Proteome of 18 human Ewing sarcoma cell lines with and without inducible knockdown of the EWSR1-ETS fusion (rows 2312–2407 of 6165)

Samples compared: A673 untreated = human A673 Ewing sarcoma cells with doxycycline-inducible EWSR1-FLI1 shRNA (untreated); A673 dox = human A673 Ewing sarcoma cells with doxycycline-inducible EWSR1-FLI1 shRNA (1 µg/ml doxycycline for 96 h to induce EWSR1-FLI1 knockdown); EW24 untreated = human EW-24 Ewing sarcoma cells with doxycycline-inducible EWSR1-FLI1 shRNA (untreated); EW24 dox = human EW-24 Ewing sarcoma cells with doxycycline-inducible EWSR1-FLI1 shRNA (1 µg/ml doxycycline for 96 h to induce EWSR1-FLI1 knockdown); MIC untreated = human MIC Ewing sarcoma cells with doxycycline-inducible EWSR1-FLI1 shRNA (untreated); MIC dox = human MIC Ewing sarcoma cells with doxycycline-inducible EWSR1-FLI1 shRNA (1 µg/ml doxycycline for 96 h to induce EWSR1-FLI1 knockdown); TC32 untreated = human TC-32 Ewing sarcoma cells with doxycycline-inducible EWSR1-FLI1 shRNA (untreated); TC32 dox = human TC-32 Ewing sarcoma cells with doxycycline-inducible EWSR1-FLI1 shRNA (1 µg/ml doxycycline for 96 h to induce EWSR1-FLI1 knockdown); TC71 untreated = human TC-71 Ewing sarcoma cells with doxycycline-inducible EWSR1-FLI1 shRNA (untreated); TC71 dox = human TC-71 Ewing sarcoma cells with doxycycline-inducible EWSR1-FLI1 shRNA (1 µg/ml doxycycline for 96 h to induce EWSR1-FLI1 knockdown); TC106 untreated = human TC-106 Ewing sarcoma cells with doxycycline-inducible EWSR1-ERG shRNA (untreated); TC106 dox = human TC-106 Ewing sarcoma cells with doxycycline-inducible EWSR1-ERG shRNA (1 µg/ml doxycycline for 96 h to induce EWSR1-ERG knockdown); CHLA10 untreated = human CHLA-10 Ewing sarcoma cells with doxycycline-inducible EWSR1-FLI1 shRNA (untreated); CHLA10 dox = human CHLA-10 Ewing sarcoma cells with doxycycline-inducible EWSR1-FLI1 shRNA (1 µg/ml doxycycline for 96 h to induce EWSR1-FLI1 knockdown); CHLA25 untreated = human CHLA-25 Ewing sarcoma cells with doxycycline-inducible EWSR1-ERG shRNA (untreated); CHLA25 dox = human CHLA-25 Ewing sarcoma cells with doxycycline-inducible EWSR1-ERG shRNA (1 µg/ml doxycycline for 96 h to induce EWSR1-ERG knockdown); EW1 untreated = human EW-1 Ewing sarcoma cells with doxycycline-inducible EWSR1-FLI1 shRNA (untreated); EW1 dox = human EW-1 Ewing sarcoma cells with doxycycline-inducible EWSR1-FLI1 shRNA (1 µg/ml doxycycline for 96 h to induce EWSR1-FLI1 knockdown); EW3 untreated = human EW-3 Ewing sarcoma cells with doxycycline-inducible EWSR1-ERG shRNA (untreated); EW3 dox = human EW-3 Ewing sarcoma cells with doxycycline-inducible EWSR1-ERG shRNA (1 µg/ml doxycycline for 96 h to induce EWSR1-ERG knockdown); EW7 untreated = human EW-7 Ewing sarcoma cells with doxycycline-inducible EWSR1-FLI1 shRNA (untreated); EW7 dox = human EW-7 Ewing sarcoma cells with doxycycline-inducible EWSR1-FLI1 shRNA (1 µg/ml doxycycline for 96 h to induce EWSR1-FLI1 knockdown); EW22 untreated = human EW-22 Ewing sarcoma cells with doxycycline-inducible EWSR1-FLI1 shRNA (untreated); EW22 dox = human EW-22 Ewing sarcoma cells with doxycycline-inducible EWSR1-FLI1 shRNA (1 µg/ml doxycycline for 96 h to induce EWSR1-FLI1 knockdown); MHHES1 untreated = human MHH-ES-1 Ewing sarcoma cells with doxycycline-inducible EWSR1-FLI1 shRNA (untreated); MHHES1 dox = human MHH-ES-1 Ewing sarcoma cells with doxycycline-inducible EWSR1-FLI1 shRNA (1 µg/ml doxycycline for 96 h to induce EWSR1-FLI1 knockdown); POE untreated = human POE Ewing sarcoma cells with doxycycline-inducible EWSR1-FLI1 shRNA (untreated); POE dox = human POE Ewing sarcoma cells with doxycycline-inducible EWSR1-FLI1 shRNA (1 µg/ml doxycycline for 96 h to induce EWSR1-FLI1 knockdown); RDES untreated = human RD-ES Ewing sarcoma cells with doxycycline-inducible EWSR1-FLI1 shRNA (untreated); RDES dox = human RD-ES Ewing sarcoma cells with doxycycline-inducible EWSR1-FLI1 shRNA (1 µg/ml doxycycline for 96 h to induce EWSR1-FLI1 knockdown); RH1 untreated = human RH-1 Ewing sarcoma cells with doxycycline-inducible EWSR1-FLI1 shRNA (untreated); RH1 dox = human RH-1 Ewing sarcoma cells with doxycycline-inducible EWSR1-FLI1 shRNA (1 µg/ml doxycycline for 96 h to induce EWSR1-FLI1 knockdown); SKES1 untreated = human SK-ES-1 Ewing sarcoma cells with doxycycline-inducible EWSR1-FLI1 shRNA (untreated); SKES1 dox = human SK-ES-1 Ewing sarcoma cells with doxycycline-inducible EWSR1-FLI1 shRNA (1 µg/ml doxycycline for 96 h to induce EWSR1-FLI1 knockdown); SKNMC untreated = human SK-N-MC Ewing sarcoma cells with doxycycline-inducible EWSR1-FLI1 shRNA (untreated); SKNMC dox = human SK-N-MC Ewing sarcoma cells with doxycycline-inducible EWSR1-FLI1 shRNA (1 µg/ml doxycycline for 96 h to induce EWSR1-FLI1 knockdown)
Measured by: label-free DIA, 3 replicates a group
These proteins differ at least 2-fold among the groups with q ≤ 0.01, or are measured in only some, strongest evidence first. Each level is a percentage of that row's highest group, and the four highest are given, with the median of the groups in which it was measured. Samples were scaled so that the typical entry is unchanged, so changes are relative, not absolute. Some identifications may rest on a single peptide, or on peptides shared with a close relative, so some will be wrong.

gene	protein name	levels
CTIF	CBP80/20-dependent translation initiation factor	EW24 untreated (100), SKNMC untreated (67), EW3 dox (59), SKNMC dox (56), median of 12 (48)
CKS1B	Cyclin-dependent kinases regulatory subunit 1	TC32 untreated (100), TC32 dox (75), TC106 dox (66), TC106 untreated (56), median of 30 (20)
GMPPA	Mannose-1-phosphate guanylyltransferase regulatory subunit alpha	EW24 dox (100), EW24 untreated (97), CHLA25 dox (80), CHLA25 untreated (71), median of 36 (43)
WNK1	Serine/threonine-protein kinase WNK1	RH1 dox (100), CHLA25 dox (94), RH1 untreated (92), CHLA25 untreated (92), median of 36 (54)
IGF2BP1	Insulin-like growth factor 2 mRNA-binding protein 1	SKES1 untreated (100), SKES1 dox (81), CHLA10 untreated (80), TC106 untreated (78), median of 36 (35)
PRKAA1	5'-AMP-activated protein kinase catalytic subunit alpha-1	EW24 untreated (100), EW24 dox (97), RH1 dox (84), POE untreated (78), median of 36 (39)
GNB1	Guanine nucleotide-binding protein G(I)/G(S)/G(T) subunit beta-1	CHLA25 dox (100), EW3 dox (99), CHLA10 dox (98), EW7 dox (89), median of 36 (60)
DGKA	Diacylglycerol kinase alpha	TC32 dox (100), TC32 untreated (73), EW24 dox (34), CHLA25 dox (30), median of 16 (19)
BAX	Apoptosis regulator BAX	EW3 dox (100), EW3 untreated (89), CHLA25 dox (79), CHLA10 dox (76), median of 36 (42)
ENSA	Alpha-endosulfine	SKES1 untreated (100), SKES1 dox (97), MHHES1 untreated (89), MHHES1 dox (84), median of 36 (46)
PSME3IP1	PSME3-interacting protein	SKNMC untreated (100), EW24 dox (89), EW3 untreated (81), CHLA25 untreated (78), median of 36 (36)
FBXO44	F-box only protein 44	EW22 dox (100), EW22 untreated (98), MIC untreated (96), MIC dox (77), median of 18 (36)
RRP9	U3 small nucleolar RNA-interacting protein 2	MIC untreated (100), TC106 dox (90), SKES1 untreated (89), TC106 untreated (84), median of 36 (46)
ROCK1	Rho-associated protein kinase 1	EW24 dox (100), EW24 untreated (96), POE untreated (41), A673 dox (41), median of 18 (32)
CDC23	Cell division cycle protein 23 homolog	SKES1 dox (100), TC106 dox (68), TC106 untreated (56), CHLA25 untreated (51), median of 36 (23)
CTNND1	Catenin delta-1	A673 dox (100), A673 untreated (89), RDES dox (77), POE untreated (69), median of 36 (40)
PEBP1	Phosphatidylethanolamine-binding protein 1	CHLA10 untreated (100), CHLA10 dox (99), EW7 dox (93), EW3 dox (77), median of 36 (55)
DPP9	Dipeptidyl peptidase 9	CHLA10 dox (100), CHLA10 untreated (98), EW7 dox (82), A673 untreated (78), median of 36 (33)
PKN2	Serine/threonine-protein kinase N2	MHHES1 untreated (100), EW24 dox (98), EW22 dox (93), MIC dox (92), median of 36 (62)
ARL8A	ADP-ribosylation factor-like protein 8A	EW22 dox (100), EW22 untreated (84), CHLA10 dox (79), EW3 dox (72), median of 36 (42)
GTF3C3	General transcription factor 3C polypeptide 3	MIC dox (100), CHLA10 untreated (82), MIC untreated (81), CHLA10 dox (78), median of 36 (19)
UQCRFS1	Cytochrome b-c1 complex subunit Rieske, mitochondrial	CHLA10 dox (100), SKNMC untreated (99), CHLA10 untreated (96), SKNMC dox (90), median of 36 (70)
FIP1L1	Pre-mRNA 3'-end-processing factor FIP1	RH1 dox (100), RH1 untreated (83), TC71 dox (77), SKNMC dox (73), median of 36 (60)
AP1G1	AP-1 complex subunit gamma-1	CHLA25 dox (100), CHLA25 untreated (81), A673 untreated (65), SKNMC untreated (63), median of 36 (45)
PREB	Guanine nucleotide-exchange factor SEC12	EW22 dox (100), RDES dox (81), EW22 untreated (69), A673 dox (68), median of 36 (41)
NRM	Nurim	CHLA10 untreated (100), CHLA10 dox (88), EW7 untreated (41), MIC dox (40), median of 18 (36)
TRMT1	tRNA (guanine(26)-N(2))-dimethyltransferase	TC106 dox (100), EW3 dox (96), EW1 dox (84), EW3 untreated (82), median of 36 (62)
KIF23	Kinesin-like protein KIF23	EW24 dox (100), EW24 untreated (99), A673 dox (95), POE untreated (95), median of 36 (53)
ARIH1	E3 ubiquitin-protein ligase ARIH1	POE untreated (100), POE dox (95), EW22 dox (91), EW22 untreated (88), median of 36 (46)
TMED4	Transmembrane emp24 domain-containing protein 4	MHHES1 dox (100), EW1 dox (95), RDES dox (83), SKES1 dox (81), median of 36 (49)
FER	Tyrosine-protein kinase Fer	RDES dox (100), RDES untreated (97), TC106 dox (44), TC106 untreated (39), median of 26 (17)
EVPL	Envoplakin	TC106 untreated (100), EW1 untreated (92), EW1 dox (87), SKES1 untreated (79), median of 20 (17)
RUFY1	RUN and FYVE domain-containing protein 1	TC32 dox (100), TC32 untreated (94), EW7 dox (78), SKNMC dox (69), median of 36 (41)
ATP5MF	ATP synthase F(0) complex subunit f, mitochondrial	EW7 dox (100), TC71 dox (92), TC106 dox (75), TC106 untreated (73), median of 36 (46)
AGFG1	Arf-GAP domain and FG repeat-containing protein 1	MHHES1 dox (100), CHLA25 dox (99), CHLA25 untreated (90), TC106 dox (80), median of 36 (56)
DSTN	Destrin	TC32 dox (100), A673 dox (95), EW22 dox (80), TC32 untreated (76), median of 36 (46)
CUL4B	Cullin-4B	CHLA10 dox (100), CHLA10 untreated (92), EW22 dox (81), SKNMC untreated (72), median of 36 (39)
GPC4	Glypican-4	TC106 dox (100), A673 dox (80), A673 untreated (60), TC106 untreated (59), median of 36 (43)
CTNNA1	Catenin alpha-1	A673 dox (100), A673 untreated (83), EW22 dox (71), SKNMC dox (69), median of 36 (35)
IRF2BP1	Interferon regulatory factor 2-binding protein 1	CHLA10 dox (100), CHLA10 untreated (93), EW1 dox (74), EW3 untreated (68), median of 34 (41)
MRPS10	Small ribosomal subunit protein uS10m	EW1 dox (100), TC71 untreated (91), TC71 dox (84), RH1 dox (81), median of 36 (53)
PHOSPHO1	Phosphoethanolamine/phosphocholine phosphatase	POE untreated (100), SKES1 untreated (92), CHLA10 untreated (88), TC106 untreated (58), median of 18 (31)
COPG1	Coatomer subunit gamma-1	A673 dox (100), POE untreated (72), A673 untreated (72), RDES dox (71), median of 36 (32)
PLS1	Plastin-1	RH1 dox (100), TC71 dox (93), TC71 untreated (88), RH1 untreated (85), median of 34 (42)
VPS4B	Vacuolar protein sorting-associated protein 4B	EW24 untreated (100), EW24 dox (94), A673 untreated (65), EW7 untreated (62), median of 36 (44)
ADK	Adenosine kinase	TC32 dox (100), TC32 untreated (91), EW7 dox (70), A673 dox (67), median of 36 (43)
VPS53	Vacuolar protein sorting-associated protein 53 homolog	EW1 dox (100), EW1 untreated (93), MHHES1 dox (86), SKNMC dox (80), median of 24 (51)
AGRN	Agrin	EW24 untreated (100), EW24 dox (98), EW22 dox (73), TC71 dox (65), median of 36 (21)
RIN1	Ras and Rab interactor 1	EW7 untreated (100), EW7 dox (70), RDES dox (22), A673 dox (18), median of 12 (12)
DCP1A	mRNA-decapping enzyme 1A	MIC untreated (100), MIC dox (97), EW24 untreated (78), EW24 dox (76), median of 18 (32)
TTK	Dual specificity protein kinase TTK	RH1 untreated (100), SKNMC untreated (89), SKNMC dox (84), RH1 dox (82), median of 34 (44)
SMS	Spermine synthase	CHLA25 dox (100), RDES dox (80), EW22 dox (77), CHLA25 untreated (75), median of 36 (40)
DCK	Deoxycytidine kinase	EW7 untreated (100), EW7 dox (87), EW3 untreated (82), EW3 dox (76), median of 36 (53)
PAM16	Mitochondrial import inner membrane translocase subunit TIM16	EW1 dox (100), EW1 untreated (76), SKES1 dox (69), CHLA25 dox (68), median of 26 (43)
TARS1	Threonine--tRNA ligase 1, cytoplasmic	RDES dox (100), RDES untreated (75), TC106 dox (73), SKNMC untreated (73), median of 36 (41)
RTCA	RNA 3'-terminal phosphate cyclase	CHLA10 untreated (100), CHLA10 dox (95), SKES1 dox (84), EW22 dox (82), median of 36 (39)
PUM3	Pumilio homolog 3	EW1 untreated (100), EW1 dox (98), TC71 untreated (98), SKES1 untreated (91), median of 36 (47)
RIMOC1	RAB7A-interacting MON1-CCZ1 complex subunit 1	EW24 dox (100), EW24 untreated (85), SKNMC dox (70), EW1 dox (69), median of 34 (29)
ASXL2	Putative Polycomb group protein ASXL2	TC106 dox (100), TC106 untreated (91), MIC untreated (88), MIC dox (88), median of 14 (68)
NAA10	N-alpha-acetyltransferase 10	RDES untreated (100), SKNMC untreated (94), RDES dox (90), TC32 untreated (79), median of 36 (45)
HDHD3	Haloacid dehalogenase-like hydrolase domain-containing protein 3	CHLA10 dox (100), CHLA10 untreated (88), SKES1 dox (73), POE dox (66), median of 16 (39)
PRPS2	Ribose-phosphate pyrophosphokinase 2	MIC dox (100), MIC untreated (96), CHLA25 dox (83), TC71 untreated (82), median of 36 (37)
ABR	Active breakpoint cluster region-related protein	MHHES1 dox (100), EW1 dox (76), SKNMC dox (60), A673 dox (54), median of 16 (28)
RARS2	Probable arginine--tRNA ligase, mitochondrial	MHHES1 dox (100), SKNMC dox (94), SKNMC untreated (85), CHLA10 dox (83), median of 20 (61)
SMG6	Telomerase-binding protein EST1A	POE dox (100), POE untreated (97), EW1 untreated (95), EW1 dox (86), median of 20 (32)
MAGED2	Melanoma-associated antigen D2	RH1 untreated (100), RH1 dox (94), EW22 untreated (73), CHLA25 dox (73), median of 36 (42)
GSTZ1	Maleylacetoacetate isomerase	SKES1 dox (100), SKES1 untreated (67), SKNMC dox (65), TC106 untreated (61), median of 30 (39)
CD320	CD320 antigen	RH1 untreated (100), RH1 dox (99), SKNMC untreated (88), TC71 dox (77), median of 36 (37)
USP36	Ubiquitin carboxyl-terminal hydrolase 36	TC106 untreated (100), TC106 dox (93), SKES1 dox (77), SKES1 untreated (70), median of 16 (48)
PSMD10	26S proteasome non-ATPase regulatory subunit 10	EW22 dox (100), EW22 untreated (86), SKNMC untreated (73), CHLA25 untreated (72), median of 36 (28)
CRK	Adapter molecule crk	MHHES1 dox (100), A673 dox (84), RDES dox (70), MHHES1 untreated (69), median of 36 (46)
NT5C3A	Cytosolic 5'-nucleotidase 3A	EW1 untreated (100), EW1 dox (84), MHHES1 dox (75), A673 untreated (71), median of 36 (30)
C5orf24	UPF0461 protein C5orf24	POE untreated (100), RDES untreated (46), MHHES1 untreated (45), RDES dox (44), median of 28 (21)
SBDS	Ribosome maturation protein SBDS	SKNMC dox (100), RDES dox (99), SKNMC untreated (97), SKES1 untreated (86), median of 36 (58)
NOP53	Ribosome biogenesis protein NOP53	EW1 untreated (100), EW3 untreated (91), EW1 dox (89), TC106 untreated (86), median of 36 (46)
PAIP1	Polyadenylate-binding protein-interacting protein 1	EW24 untreated (100), EW24 dox (100), RH1 dox (61), RH1 untreated (60), median of 36 (43)
DLD	Dihydrolipoyl dehydrogenase, mitochondrial	SKNMC dox (100), SKNMC untreated (97), RH1 dox (80), RH1 untreated (73), median of 36 (36)
PPP1R2	Protein phosphatase inhibitor 2	EW22 untreated (100), CHLA25 dox (99), CHLA25 untreated (96), EW22 dox (90), median of 32 (36)
FECH	Ferrochelatase, mitochondrial	EW22 untreated (100), EW22 dox (94), TC106 dox (93), EW1 dox (81), median of 36 (24)
QNG1	Queuosine 5'-phosphate N-glycosylase/hydrolase	TC71 untreated (100), TC71 dox (89), EW7 untreated (35), EW7 dox (33), median of 12 (16)
HSD17B4	Peroxisomal multifunctional enzyme type 2	RH1 dox (100), RDES dox (96), RH1 untreated (91), SKNMC dox (78), median of 36 (49)
NUSAP1	Nucleolar and spindle-associated protein 1	EW22 dox (100), CHLA10 untreated (95), EW3 dox (91), EW7 dox (87), median of 36 (50)
NFIX	Nuclear factor 1 X-type	TC32 dox (100), TC32 untreated (46), CHLA10 dox (35), CHLA10 untreated (25), median of 22 (6)
MAN1A2	Mannosyl-oligosaccharide 1,2-alpha-mannosidase IB	EW3 dox (100), EW3 untreated (67), SKES1 dox (49), CHLA10 dox (48), median of 34 (32)
ERP44	Endoplasmic reticulum resident protein 44	EW22 dox (100), EW22 untreated (73), A673 dox (71), POE untreated (64), median of 36 (44)
GADD45GIP1	Large ribosomal subunit protein mL64	EW24 dox (100), EW1 dox (97), TC32 untreated (97), EW24 untreated (96), median of 36 (63)
NDUFA6	NADH dehydrogenase [ubiquinone] 1 alpha subcomplex subunit 6	CHLA25 untreated (100), TC106 dox (97), TC106 untreated (94), POE untreated (91), median of 36 (54)
GRAMD1A	Protein Aster-A	EW22 untreated (100), EW22 dox (80), CHLA10 dox (57), RH1 dox (5), median of 10 (5)
TAF5	Transcription initiation factor TFIID subunit 5	A673 dox (100), EW22 dox (80), RDES dox (73), POE dox (64), median of 36 (39)
MCM4	DNA replication licensing factor MCM4	MIC untreated (100), MIC dox (92), A673 untreated (87), RH1 untreated (85), median of 36 (54)
TAPBP	Tapasin	TC32 untreated (100), EW7 dox (98), MHHES1 untreated (98), TC32 dox (97), median of 18 (38)
CTTN	Src substrate cortactin	CHLA25 dox (100), CHLA25 untreated (84), A673 dox (80), MHHES1 dox (76), median of 36 (42)
SRR	Serine racemase	SKNMC dox (100), EW1 dox (91), SKNMC untreated (80), CHLA10 dox (80), median of 20 (59)
RO60	RNA-binding protein RO60	CHLA10 dox (100), CHLA10 untreated (86), MHHES1 dox (79), MHHES1 untreated (61), median of 36 (37)
ACOX3	Peroxisomal acyl-coenzyme A oxidase 3	EW7 dox (100), EW7 untreated (97), RH1 dox (82), RH1 untreated (73), median of 10 (53)
NPR3	Atrial natriuretic peptide receptor 3	RDES untreated (100), RDES dox (20), A673 dox (3), A673 untreated (1)